Ruegeria pomeroyi DSS-3 proteome on acetate alone versus glucose plus acetate at early and late growth

Ruegeria pomeroyi DSS-3 is a copiotrophic marine roseobacter used as a model for how bacteria consume dissolved organic carbon. Batch cultures were grown on acetate alone or on a glucose–acetate mixture supplied at the same total carbon, and whole-cell proteins were measured. Mixed-substrate cultures were sampled at an early and a late point in the growth cycle. Acetate enters metabolism as acetyl-CoA, which this bacterium assimilates through the ethylmalonyl-CoA pathway, while glucose is taken up and catabolized through sugar transport and central carbon pathways.

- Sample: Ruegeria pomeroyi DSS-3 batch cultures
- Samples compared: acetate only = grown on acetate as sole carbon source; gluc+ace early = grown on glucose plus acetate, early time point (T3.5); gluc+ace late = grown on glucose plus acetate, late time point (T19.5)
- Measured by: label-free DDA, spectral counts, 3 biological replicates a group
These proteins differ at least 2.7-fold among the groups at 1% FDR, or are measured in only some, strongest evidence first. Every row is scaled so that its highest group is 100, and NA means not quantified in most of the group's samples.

| gene or accession | name | acetate only | gluc+ace early | gluc+ace late |
| --- | --- | --- | --- | --- |
| SPO0701 |  | 2 | 100 | 23 |
| SPO1796 | Formate dehydrogenase, alpha subunit, putative | 1 | 100 | 6 |
| SPO0861 |  | <1 | 100 | 9 |
| SPO0368 | Methylmalonyl-CoA mutase | 100 | 3 | 73 |
| SPO0863 |  | 4 | 100 | 62 |
| SPO3774 | Oligopeptide/dipeptide ABC transporter, periplasmic substrate-binding protein | 100 | 4 | 5 |
| SPO2198 |  | 100 | 3 | 15 |
| SPO3778 | Oligopeptide/dipeptide ABC transporter, ATP-binding protein | 100 | 2 | 6 |
| xylA | Xylose isomerase | 7 | 100 | 81 |
| SPO3777 | Oligopeptide/dipeptide ABC transporter, ATP-binding protein | 100 | 3 | 5 |
| SPO3291 | Branched-chain amino acid ABC transporter, periplasmic branched-chain amino acid binding protein, putative | 8 | 100 | 8 |
| SPO3287 | Ferric iron ABC transporter, periplasmic ferric iron-binding protein | 100 | 6 | 44 |
| SPO3365 |  | 28 | 100 | 8 |
| SPO1795 | Formate dehydrogenase, iron-sulfur subunit, putative | NA | 100 | 8 |
| SPO3366 |  | 24 | 100 | 5 |
| SPO3016 |  | 10 | 100 | 20 |
| SPO0860 | Xylose repressor, putative | 11 | 100 | 87 |
| SPO3779 | Transcriptional regulator, LysR family | 100 | NA | 10 |
| SPO2627 | TRAP transporter small permease protein | 100 | 9 | 17 |
| SPO1565 | Citrate lyase, putative | 8 | 100 | 13 |
| SPO1508 | Quinoprotein ethanol dehydrogenase | 73 | 12 | 100 |
| SPO2753 | diguanylate cyclase | 100 | NA | 9 |
| SPO2261 | Major capsid protein, HK97 family | 100 | 8 | 9 |
| SPO1112 | TRAP transporter, periplasmic protein | 100 | 9 | 19 |
| SPO2136 |  | 20 | 100 | 68 |
| SPO3667 |  | 60 | 11 | 100 |
| SPO2433 | TRAP dicarboxylate transporter, DctP subunit, putative | NA | 100 | 11 |
| SPO3666 | Oxidoreductase, FAD-binding protein | 59 | 16 | 100 |
| SPO3600 |  | 23 | 100 | 69 |
| SPO1814 | TRAP dicarboxylate transporter, DctP subunit, putative | 17 | 100 | 20 |
| SPO3842 | Rubrerythrin diiron-binding domain-containing protein | 20 | 100 | 16 |
| SPO3031 |  | 14 | 100 | 82 |
| SPO1873 | Pyruvate ferredoxin/flavodoxin oxidoreductase family protein | 27 | 100 | 44 |
| SPO2099 |  | 13 | 100 | 14 |
| SPO3296 | AMP-binding enzyme | NA | 100 | 16 |
| SPO0833 | Formate dehydrogenase, beta subunit | 100 | 17 | 61 |
| SPO2889 |  | 24 | 100 | 74 |
| SPO1001 |  | 22 | 100 | 22 |
| SPO0862 |  | NA | 100 | 24 |
| pqqB | Coenzyme PQQ synthesis protein B | 83 | 22 | 100 |
| SPO3032 |  | 36 | 100 | 96 |
| SPO3533 | Elongation factor G | 100 | 77 | 36 |
| SPO3033 |  | 31 | 100 | 95 |
| SPO3152 | MaoC domain protein | 98 | 28 | 100 |
| SPO3693 | TRAP dicarboxylate transporter, DctP subunit | 39 | 100 | 29 |
| SPO1013 | Thiolase family protein | 100 | 27 | 28 |
| SPO1846 | Branched-chain amino acid ABC transporter, periplasmic substrate-binding protein | 45 | 100 | 34 |

Methylmalonyl-CoA mutase, an ethylmalonyl-CoA pathway enzyme, and a thiolase peak in acetate-only cultures, consistent with acetyl-CoA assimilation, as do components of an oligopeptide ABC transporter. Xylose isomerase, a putative xylose repressor and neighbouring genes peak in early glucose-plus-acetate cultures, together with the alpha and iron-sulfur subunits of a putative formate dehydrogenase and TRAP dicarboxylate transporter binding proteins. The acetate-only cultures carry no growth-stage label, so differences against them may partly reflect growth phase as well as substrate.